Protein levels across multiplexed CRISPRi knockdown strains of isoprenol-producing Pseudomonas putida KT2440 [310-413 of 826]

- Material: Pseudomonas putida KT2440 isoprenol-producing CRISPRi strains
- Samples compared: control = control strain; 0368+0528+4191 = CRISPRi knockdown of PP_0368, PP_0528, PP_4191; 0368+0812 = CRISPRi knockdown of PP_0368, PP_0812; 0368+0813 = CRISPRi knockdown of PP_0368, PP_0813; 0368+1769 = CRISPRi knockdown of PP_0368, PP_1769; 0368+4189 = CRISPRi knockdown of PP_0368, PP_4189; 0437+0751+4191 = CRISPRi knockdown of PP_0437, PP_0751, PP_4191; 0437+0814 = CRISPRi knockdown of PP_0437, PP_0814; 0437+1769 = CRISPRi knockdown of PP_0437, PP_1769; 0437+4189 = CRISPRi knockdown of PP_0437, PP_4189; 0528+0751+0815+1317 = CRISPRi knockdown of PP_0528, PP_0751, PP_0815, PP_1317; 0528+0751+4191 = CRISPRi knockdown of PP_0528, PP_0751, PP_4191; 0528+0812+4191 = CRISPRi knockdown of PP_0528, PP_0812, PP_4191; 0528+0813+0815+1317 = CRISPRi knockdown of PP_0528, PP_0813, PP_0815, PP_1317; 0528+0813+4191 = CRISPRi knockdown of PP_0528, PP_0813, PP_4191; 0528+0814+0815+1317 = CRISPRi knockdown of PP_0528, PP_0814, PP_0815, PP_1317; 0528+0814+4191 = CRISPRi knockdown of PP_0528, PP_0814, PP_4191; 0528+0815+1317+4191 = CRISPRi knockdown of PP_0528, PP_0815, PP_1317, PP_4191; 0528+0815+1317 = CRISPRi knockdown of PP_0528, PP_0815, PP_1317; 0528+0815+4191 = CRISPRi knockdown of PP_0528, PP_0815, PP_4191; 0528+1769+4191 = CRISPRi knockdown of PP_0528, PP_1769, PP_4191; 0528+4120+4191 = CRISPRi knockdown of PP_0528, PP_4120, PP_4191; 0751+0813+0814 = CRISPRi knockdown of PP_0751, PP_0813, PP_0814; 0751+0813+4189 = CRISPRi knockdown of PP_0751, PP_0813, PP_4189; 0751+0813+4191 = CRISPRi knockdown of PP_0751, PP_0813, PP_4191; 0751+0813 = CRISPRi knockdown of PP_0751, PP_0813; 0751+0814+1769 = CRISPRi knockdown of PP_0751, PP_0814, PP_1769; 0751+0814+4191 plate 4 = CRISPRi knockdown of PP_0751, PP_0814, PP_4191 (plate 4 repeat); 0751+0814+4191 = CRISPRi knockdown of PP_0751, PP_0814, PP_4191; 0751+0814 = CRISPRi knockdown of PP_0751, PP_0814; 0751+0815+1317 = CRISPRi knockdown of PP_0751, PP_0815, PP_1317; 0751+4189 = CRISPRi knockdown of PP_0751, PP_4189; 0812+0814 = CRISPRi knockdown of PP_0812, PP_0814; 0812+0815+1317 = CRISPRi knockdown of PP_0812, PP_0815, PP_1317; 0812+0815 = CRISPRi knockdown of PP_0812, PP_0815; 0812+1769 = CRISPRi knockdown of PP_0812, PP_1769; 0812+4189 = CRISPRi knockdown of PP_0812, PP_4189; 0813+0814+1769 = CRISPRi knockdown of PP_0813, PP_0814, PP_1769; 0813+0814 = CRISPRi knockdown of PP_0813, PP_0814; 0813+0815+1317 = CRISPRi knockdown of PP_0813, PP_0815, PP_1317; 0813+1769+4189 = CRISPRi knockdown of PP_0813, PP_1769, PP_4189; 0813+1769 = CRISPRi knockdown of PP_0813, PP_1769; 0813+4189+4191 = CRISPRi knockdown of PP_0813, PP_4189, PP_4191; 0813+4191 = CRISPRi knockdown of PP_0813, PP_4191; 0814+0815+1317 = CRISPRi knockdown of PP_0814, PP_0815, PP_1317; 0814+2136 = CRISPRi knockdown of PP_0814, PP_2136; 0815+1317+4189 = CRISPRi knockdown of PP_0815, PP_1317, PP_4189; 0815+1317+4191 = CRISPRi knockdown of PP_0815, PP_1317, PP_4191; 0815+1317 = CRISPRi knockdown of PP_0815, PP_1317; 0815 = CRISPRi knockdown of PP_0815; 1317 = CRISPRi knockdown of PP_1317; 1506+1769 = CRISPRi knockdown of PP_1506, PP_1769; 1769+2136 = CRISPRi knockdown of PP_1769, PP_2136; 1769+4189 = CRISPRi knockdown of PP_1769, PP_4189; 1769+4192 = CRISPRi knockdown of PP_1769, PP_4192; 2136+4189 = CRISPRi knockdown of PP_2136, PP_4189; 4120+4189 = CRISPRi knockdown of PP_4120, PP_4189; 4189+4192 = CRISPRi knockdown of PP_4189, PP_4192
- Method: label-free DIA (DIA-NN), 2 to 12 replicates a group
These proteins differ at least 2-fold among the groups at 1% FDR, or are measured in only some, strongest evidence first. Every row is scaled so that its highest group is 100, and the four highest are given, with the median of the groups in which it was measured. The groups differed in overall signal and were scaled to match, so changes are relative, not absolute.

Gene name,Accession,Name,Levels
cspA-1,Q88MP8,Cold shock protein CspA,"0813+1769+4189 (100), 0813+0814+1769 (89), 2136+4189 (89), 0814+2136 (87), median of 58 (68)"
PP_4249,Q88F50,KANL3/Tex30 alpha/beta hydrolase-like domain-containing protein,"0815+1317 (100), 0815 (92), 0528+0814+0815+1317 (77), 0528+4120+4191 (77), median of 35 (57)"
PP_0596,Q88Q98,Beta-alanine--pyruvate transaminase,"0437+1769 (100), 1769+2136 (90), 0813+1769+4189 (83), 0368+1769 (81), median of 47 (40)"
PP_0897,Q88PF3,"Fumarate hydratase, class I","0751+0814 (100), 0751+0813+4189 (96), 0751+0814+1769 (93), 0813+1769+4189 (88), median of 58 (69)"
rpsG,Q88QN9,Small ribosomal subunit protein uS7,"0813+1769+4189 (100), control (83), 0815+1317+4191 (82), 2136+4189 (80), median of 58 (63)"
rpmB,Q88C99,Large ribosomal subunit protein bL28,"2136+4189 (100), 0813+1769+4189 (99), control (98), 0751+0813+4189 (96), median of 58 (69)"
davT,Q88RB9,5-aminovalerate aminotransferase DavT,"4189+4192 (100), 0751+4189 (95), 0368+4189 (85), 0815+1317+4191 (84), median of 58 (53)"
PP_0883,Q88PG7,"Porin, putative","0813+1769+4189 (100), 1317 (91), 0812+4189 (87), 0751+0814 (82), median of 55 (32)"
algZ,Q88EJ2,Alginate biosynthesis transcriptional activator,"0813+0815+1317 (100), 4189+4192 (97), 0528+4120+4191 (84), 0812+0815+1317 (83), median of 58 (44)"
PP_4200,Q88F98,Solute-binding protein family 3/N-terminal domain-containing protein,"0815 (100), 0437+0814 (89), 0815+1317 (89), 0437+4189 (83), median of 58 (50)"
rpsB,Q88MI0,Small ribosomal subunit protein uS2,"0813+1769+4189 (100), 0815+1317+4191 (99), 4120+4189 (97), 0751+0813+4189 (97), median of 58 (71)"
PP_1201,Q88NK6,Bacterial virulence domain-containing protein,"0751+0813+4189 (100), 0751+4189 (55), 4189+4192 (52), control (47), median of 53 (28)"
ccoP-2,Q88F41,Cbb3-type cytochrome c oxidase subunit,"0815+1317+4191 (100), 0815 (81), 0813+0815+1317 (67), 0813+4189+4191 (54), median of 54 (16)"
PP_3530,Q88H35,S-ureidoglycine aminohydrolase,"0528+0815+4191 (100), 0813+1769+4189 (90), 0813+0814 (88), 0368+0528+4191 (88), median of 58 (52)"
PP_0742,Q88PV6,Renalase,"0528+0815+1317 (100), 0528+0813+0815+1317 (98), 0815+1317 (96), 0528+0814+4191 (90), median of 58 (43)"
PP_4260,Q88F39,FixH family protein,"0528+0815+1317 (100), 0814+0815+1317 (99), 0812+0814 (94), 0812+4189 (94), median of 48 (51)"
rpmD,Q88QL7,Large ribosomal subunit protein uL30,"0813+1769+4189 (100), 0751+0813+4189 (96), 0751+0813+0814 (85), 1317 (83), median of 58 (58)"
panB,Q88DW9,3-methyl-2-oxobutanoate hydroxymethyltransferase,"0368+0813 (100), 0528+1769+4191 (93), 0368+4189 (72), 0368+0812 (71), median of 54 (30)"
ppnP,Q88F51,Pyrimidine/purine nucleoside phosphorylase,"0815 (100), 0813+4189+4191 (84), 0815+1317 (79), 0368+0812 (78), median of 58 (53)"
PP_0576,Q88QB8,"Lipoprotein, putative","0528+0815+4191 (100), 0813+0815+1317 (98), 0815 (93), 0528+0813+4191 (90), median of 58 (54)"
glpK,Q88NX8,Glycerol kinase,"1769+2136 (100), 1506+1769 (82), 0437+1769 (82), 0528+0815+1317+4191 (81), median of 58 (40)"
rplS,Q88MV3,Large ribosomal subunit protein bL19,"0751+0813+4189 (100), 0813+1769+4189 (94), 0813+0814+1769 (87), 0751+0813+0814 (87), median of 58 (53)"
rpsH,Q88QM1,Small ribosomal subunit protein uS8,"0751+0813+4189 (100), 2136+4189 (94), control (92), 4120+4189 (90), median of 58 (71)"
PP_4845,Q88DI0,"Branched-chain amino acid ABC transporter, ATP-binding protein, putative","0751+0813+0814 (100), control (97), 0814+2136 (96), 2136+4189 (94), median of 58 (59)"
PP_4987,Q88D41,"Chemotaxis protein, putative","0368+0528+4191 (100), 0813+4191 (89), 0813+0815+1317 (87), 0528+0814+4191 (83), median of 56 (42)"
rplK,Q88QP5,Large ribosomal subunit protein uL11,"0813+1769+4189 (100), 1317 (81), 0437+1769 (72), 2136+4189 (69), median of 58 (51)"
purB,Q88FR7,Adenylosuccinate lyase,"0813+1769+4189 (100), 0751+0813+0814 (93), 0368+0813 (93), 1769+2136 (90), median of 58 (71)"
rpmH,P0A161,Large ribosomal subunit protein bL34,"0751+0813+4189 (100), 2136+4189 (99), 0751+0813+0814 (96), 0813+1769+4189 (90), median of 58 (49)"
PP_1230,Q88NH9,DUF945 domain-containing protein,"0437+0814 (100), 0812+0815+1317 (95), 0815 (95), 0813+0814+1769 (94), median of 58 (56)"
PP_0550,Q88QE4,NAD(P)-binding domain-containing protein,"0528+0815+4191 (100), 0815+1317+4189 (73), 0437+0751+4191 (72), 0528+0813+0815+1317 (68), median of 58 (34)"
sdhE,Q88MZ4,FAD assembly factor SdhE,"0751+0813+4189 (100), 1769+4189 (67), 0813+1769+4189 (67), 2136+4189 (60), median of 53 (13)"
PP_4817,Q88DK8,MaoC domain protein,"0368+4189 (100), 0814+2136 (95), 2136+4189 (82), 1769+2136 (82), median of 52 (37)"
PP_2189,Q88KV0,DUF883 domain-containing protein,"0815 (100), 0528+0814+4191 (91), 0368+0528+4191 (90), 0528+0751+4191 (80), median of 58 (54)"
rplA,Q88QP4,Large ribosomal subunit protein uL1,"0751+0813+4189 (100), 0813+1769+4189 (96), 0751+0813+0814 (95), 2136+4189 (89), median of 58 (59)"
mcpQ,Q88D09,Methyl-accepting chemotaxis protein McpQ,"0814+2136 (100), 0815+1317+4191 (64), 2136+4189 (63), 0368+0528+4191 (62), median of 58 (39)"
ttgC,Q88N32,Probable efflux pump outer membrane protein TtgC,"0751+0813+0814 (100), 0813+1769 (79), 0813+0814+1769 (78), 0751+0814+1769 (75), median of 58 (49)"
bioD,Q88QW8,ATP-dependent dethiobiotin synthetase BioD,"0437+0814 (100), 0812+0815 (62), 0437+4189 (48), 0528+4120+4191 (44), median of 58 (25)"
prpD,Q88KF2,2-methylcitrate dehydratase,"0813+0815+1317 (100), 0368+1769 (95), 0812+0815+1317 (94), 0528+0815+4191 (88), median of 56 (38)"
copA,Q88C03,Copper resistance protein A,"0814+2136 (100), 0813+4189+4191 (98), 0751+0814+1769 (86), 0812+0815+1317 (83), median of 58 (48)"
dadX,Q88CB2,"Alanine racemase, catabolic","0528+4120+4191 (100), 1317 (76), 0751+0815+1317 (71), 0812+1769 (63), median of 29 (37)"
petB,Q88N94,Cytochrome b,"0437+0814 (100), 0813+4191 (79), 1506+1769 (79), 0437+1769 (74), median of 46 (45)"
PP_0888,Q88PG2,Response regulator,"0813+4189+4191 (100), 0812+0815+1317 (94), 0751+0814 (91), 0814+0815+1317 (82), median of 58 (45)"
atpD,Q88BX4,ATP synthase subunit beta,"0812+0814 (100), 0813+0814 (95), 0813+4189+4191 (91), 0751+0813 (90), median of 58 (72)"
PP_1816,Q88LW1,"Alcohol dehydrogenase, zinc-containing","0815+1317 (100), 0437+0814 (97), 0528+1769+4191 (72), 0528+0815+1317 (60), median of 58 (30)"
PP_1058,Q88NZ5,peptidoglycan glycosyltransferase,"0814+0815+1317 (100), 0528+0813+0815+1317 (74), 0812+0815+1317 (67), 0751+0814+4191 (64), median of 34 (32)"
tyrB-1,Q88LG1,Aromatic-amino-acid aminotransferase,"0751+4189 (100), 4189+4192 (86), 0751+0813+4189 (82), 1769+4189 (78), median of 58 (56)"
PP_1111,Q88NU3,"Synthetase, putative","0368+0528+4191 (100), 0528+0812+4191 (98), 0751+0814+1769 (92), 0437+4189 (90), median of 58 (48)"
braC,Q88NR4,"Branched-chain amino acid ABC transporter, periplasmic amino acid-binding protein","0528+1769+4191 (100), 0528+4120+4191 (80), 0368+0812 (71), 0814+2136 (69), median of 58 (47)"
mqo3,Q88IS4,Probable malate:quinone oxidoreductase 3,"0528+1769+4191 (100), 0815 (86), 0528+0751+4191 (75), 0815+1317 (71), median of 42 (32)"
rpsK,P59374,Small ribosomal subunit protein uS11,"0813+1769+4189 (100), 1769+4189 (93), 2136+4189 (92), 1317 (91), median of 58 (62)"
PP_4521,Q88EE4,"Aerotaxis receptor, putative","0812+0815 (100), 0814+0815+1317 (94), 0528+0814+0815+1317 (91), 0528+0815+4191 (90), median of 58 (41)"
PP_0382,Q88QV2,Carbon-nitrogen hydrolase family protein,"0812+0815 (100), 0437+0814 (82), 0437+0751+4191 (82), 0437+4189 (80), median of 58 (51)"
PP_1372,Q88N44,AAA+ ATPase domain-containing protein,"0813+4189+4191 (100), 0814+0815+1317 (99), 0812+0815+1317 (98), 0528+0815+1317 (97), median of 58 (62)"
PP_0577,Q88QB7,DUF4136 domain-containing protein,"0815+1317+4189 (100), 0751+0813+4191 (91), 0813+0814+1769 (83), 0437+0751+4191 (78), median of 55 (22)"
flgF,Q88ER7,Flagellar basal-body rod protein FlgF,"0751+4189 (100), 0368+1769 (79), 0368+4189 (74), 0815+1317+4191 (69), median of 37 (35)"
fliS,Q88ES8,Flagellar biosynthetis protein FliS,"0813+1769+4189 (100), 2136+4189 (75), 0815+1317+4191 (74), 1317 (73), median of 54 (16)"
nuoM,Q88FG6,"NADH dehydrogenase I, M subunit","0751+4189 (100), 0368+1769 (91), 0813+1769 (90), 0751+0813+4191 (88), median of 57 (67)"
PP_0712,Q88PY6,ADP/GDP-polyphosphate phosphotransferase,"0813+0814+1769 (100), 0528+0751+4191 (95), 0815 (88), 0528+0813+0815+1317 (81), median of 58 (52)"
gltB,Q88CV4,"Glutamate synthase, large subunit","4120+4189 (100), 0368+4189 (96), 1317 (92), 0751+4189 (92), median of 58 (68)"
PP_0870,Q88PI0,"Glycine betaine/carnitine/choline ABC transporter, periplasmic binding protein, putative","0813+0814+1769 (100), 0751+0814 (81), 0751+0813+0814 (70), 0528+0751+4191 (65), median of 58 (35)"
obg,Q88Q08,GTPase Obg,"0813+1769+4189 (100), 0813+1769 (90), 0751+0813+0814 (87), 0813+0814+1769 (87), median of 58 (64)"
PP_2381,Q88KA9,Conserved domain protein,"0528+0813+0815+1317 (100), 0815+1317 (98), 0815 (90), 0528+0814+0815+1317 (77), median of 28 (27)"
dsrE,Q88FT9,DsrE protein,"0814+0815+1317 (100), 0812+0815+1317 (87), 0812+4189 (81), 0368+0812 (81), median of 49 (36)"
PP_0768,Q88PT0,Response regulator/TPR domain protein,"0437+0814 (100), 0814+2136 (93), 0528+0813+0815+1317 (91), 0368+1769 (90), median of 58 (61)"
PP_3128,Q88I73,"Exopolysaccharide biosynthesis/transport protein, putative","0528+4120+4191 (100), 0815+1317 (94), 0528+0813+0815+1317 (94), 0813+0815+1317 (93), median of 58 (57)"
PP_3786,Q88GD8,Aminotransferase,"0528+0815+1317 (100), 0437+0814 (56), 0815+1317 (40), 0812+0815 (28), median of 9 (14)"
nicB,Q88FX8,Nicotinate dehydrogenase subunit B,"0751+0813+0814 (100), 0368+1769 (58), 0751+0815+1317 (42), 0528+4120+4191 (41), median of 15 (25)"
gloB,Q88FF3,Hydroxyacylglutathione hydrolase,"0751+0813+0814 (100), 0813+4189+4191 (89), 0528+0751+4191 (88), 0813+0814+1769 (88), median of 58 (58)"
PP_1291,Q88NC1,PhoH family protein,"0751+0813+0814 (100), 1769+4189 (86), 0751+0813+4189 (82), 0751+0814+1769 (70), median of 58 (36)"
coaBC,Q88C96,Phosphopantothenoylcysteine decarboxylase/phosphopantothenate--cysteine ligase,"1769+2136 (100), 1769+4189 (98), 0751+0814+1769 (85), 0813+1769+4189 (82), median of 58 (50)"
PP_4785,Q88DN9,Sel1 repeat family protein,"0815 (100), 0528+0812+4191 (72), 0528+0814+4191 (68), 0437+0814 (66), median of 56 (40)"
ampC,Q88IX3,Beta-lactamase,"0815 (100), 0815+1317 (82), 0813+4189+4191 (55), 0528+0813+0815+1317 (55), median of 57 (21)"
PP_3834,Q88G91,non-specific serine/threonine protein kinase,"0528+1769+4191 (100), 0815 (96), 0528+0815+1317 (75), 0815+1317 (75), median of 56 (43)"
rpmG,Q88CA0,Large ribosomal subunit protein bL33,"0813+1769+4189 (100), 0751+0813+4189 (89), 0751+0813+0814 (84), 0815+1317+4191 (81), median of 58 (57)"
rplE,Q88QM3,Large ribosomal subunit protein uL5,"4120+4189 (100), 0815+1317+4191 (89), 1769+2136 (88), 1506+1769 (88), median of 58 (65)"
betA,Q88CW6,Oxygen-dependent choline dehydrogenase,"0528+0815+4191 (100), 0528+0815+1317+4191 (96), 0368+1769 (89), 0812+0814 (81), median of 58 (51)"
PP_1245,Q88NG4,SH3b domain-containing protein,"0813+1769+4189 (100), 4189+4192 (76), 0751+0813+4189 (74), 0751+0814+1769 (66), median of 37 (25)"
PP_0747,Q88PV1,"Hypoxanthine phosphoribosyltransferase, putative","1769+2136 (100), 0813+1769+4189 (83), 0368+0813 (83), 0528+4120+4191 (79), median of 52 (44)"
rpsO,Q88DV9,Small ribosomal subunit protein uS15,"0751+0813+4189 (100), 0751+0813+0814 (89), 0813+1769+4189 (88), 0813+0814+1769 (80), median of 58 (52)"
PP_0824,Q88PM6,"Phosphate ABC transporter, periplasmic phosphate-binding protein, putative","0815 (100), 0813+4189+4191 (94), 0528+0812+4191 (93), 0813+0815+1317 (93), median of 58 (62)"
sdhB,Q88FA8,"Succinate dehydrogenase, iron-sulfur protein","0528+1769+4191 (100), 0368+4189 (99), 0368+0813 (90), 1769+4189 (87), median of 58 (52)"
rplN,Q88QM5,Large ribosomal subunit protein uL14,"0751+0813+4189 (100), 0813+1769+4189 (88), 0813+0814+1769 (84), 0815+1317+4191 (84), median of 58 (51)"
PP_2379,Q88KB1,Sco1/SenC family protein,"0812+4189 (100), 0812+0815+1317 (99), 0814+0815+1317 (98), 0528+1769+4191 (95), median of 42 (31)"
PP_5258,Q88CC3,Aldehyde dehydrogenase family protein,"0815+1317 (100), 0528+0813+0815+1317 (88), 0528+4120+4191 (87), 0528+0815+1317 (77), median of 57 (45)"
PP_3742,Q88GI1,Glutathione S-transferase family protein,"0528+1769+4191 (100), 0437+0814 (70), 0528+4120+4191 (68), 0815+1317 (66), median of 58 (31)"
PP_2664,Q88JI5,Sensory box histidine kinase/response regulator,"control (100), 0815+1317+4191 (55), 0751+0815+1317 (48), 0813+0815+1317 (22), median of 7 (22)"
glxR,Q88F01,2-hydroxy-3-oxopropionate reductase,"0528+0815+1317 (100), 0528+1769+4191 (100), 0528+0751+0815+1317 (91), 0812+4189 (89), median of 58 (48)"
PP_3135,Q88I66,"Glycosyl transferase, putative","0528+0813+0815+1317 (100), 0528+0815+4191 (95), 0528+0814+0815+1317 (86), 0815 (85), median of 58 (42)"
PP_2292,Q88KJ8,Uncharacterized protein,"0528+0815+1317 (100), 0528+1769+4191 (95), 0528+0751+0815+1317 (91), 0528+0814+0815+1317 (85), median of 56 (39)"
rplV,Q88QN0,Large ribosomal subunit protein uL22,"2136+4189 (100), 4120+4189 (86), control (82), 0751+0813+0814 (78), median of 58 (51)"
PP_3071,Q88IC8,"Acetoacetyl-CoA synthetase, putative","0528+0813+0815+1317 (100), 0528+1769+4191 (85), 0815+1317 (82), 0528+4120+4191 (68), median of 44 (35)"
sdhC,Q88FA5,"Succinate dehydrogenase, cytochrome b556 subunit","0751+0813+0814 (100), 0813+1769+4189 (89), 1769+4189 (85), 0751+0814 (83), median of 58 (61)"
PP_4515,Q88EF0,"Transcriptional regulator, MarR family","0751+0813+0814 (100), 0813+0814+1769 (78), 0751+0813+4189 (57), 0813+1769 (57), median of 58 (21)"
PP_0711,Q88PY7,"Hydrolase, isochorismatase family","0815+1317 (100), 0813+0815+1317 (86), 0528+0814+0815+1317 (75), 0528+4120+4191 (73), median of 31 (28)"
PP_4836,Q88DI9,Copper chaperone PCu(A)C,"0813+0814+1769 (100), 0815+1317+4191 (90), 0528+0751+4191 (65), 0751+0813+4189 (57), median of 58 (21)"
PP_3901,Q88G25,DUF1654 domain-containing protein,"control (100), 0815+1317+4191 (91), 0528+0751+0815+1317 (90), 0528+0815+1317+4191 (87), median of 58 (55)"
fusA,Q88QN8,Elongation factor G 1,"2136+4189 (100), 0751+0813+4189 (92), 0813+1769+4189 (90), 0751+0814+1769 (86), median of 58 (69)"
PP_0091,Q88RN8,"Lipoprotein, putative","0528+0815+4191 (100), 0528+0751+4191 (98), 0528+4120+4191 (96), 0528+0815+1317 (94), median of 45 (33)"
aapJ,Q88NB5,"General amino acid ABC transporter, periplasmic binding protein","0528+0813+0815+1317 (100), 0813+0814 (98), 0814+2136 (97), 0813+4189+4191 (93), median of 58 (79)"
lsfA,Q88R98,Antioxidant protein LsfA,"0751+0813+0814 (100), 0815 (93), 0528+0751+4191 (79), 0528+0815+4191 (76), median of 58 (56)"
PP_3441,Q88HB9,Uncharacterized protein,"0813+0815+1317 (100), 0528+0813+4191 (99), 0813+4191 (74), 0813+4189+4191 (74), median of 49 (31)"
PP_4867,Q88DF8,"Branched-chain amino acid ABC transporter, periplasmic amino acid-binding protein","0814+2136 (100), 0814+0815+1317 (99), 0813+4189+4191 (96), 0815+1317+4189 (95), median of 58 (71)"
PP_5365,Q88C18,"Cyclopropane-fatty-acyl-phospholipid synthase, putative","0528+0814+0815+1317 (100), 0437+1769 (89), 0751+0813 (83), 0814+0815+1317 (80), median of 58 (38)"
ilvB,Q88DY8,Acetolactate synthase,"1506+1769 (100), 0751+0815+1317 (96), 1769+2136 (94), 0368+1769 (84), median of 58 (61)"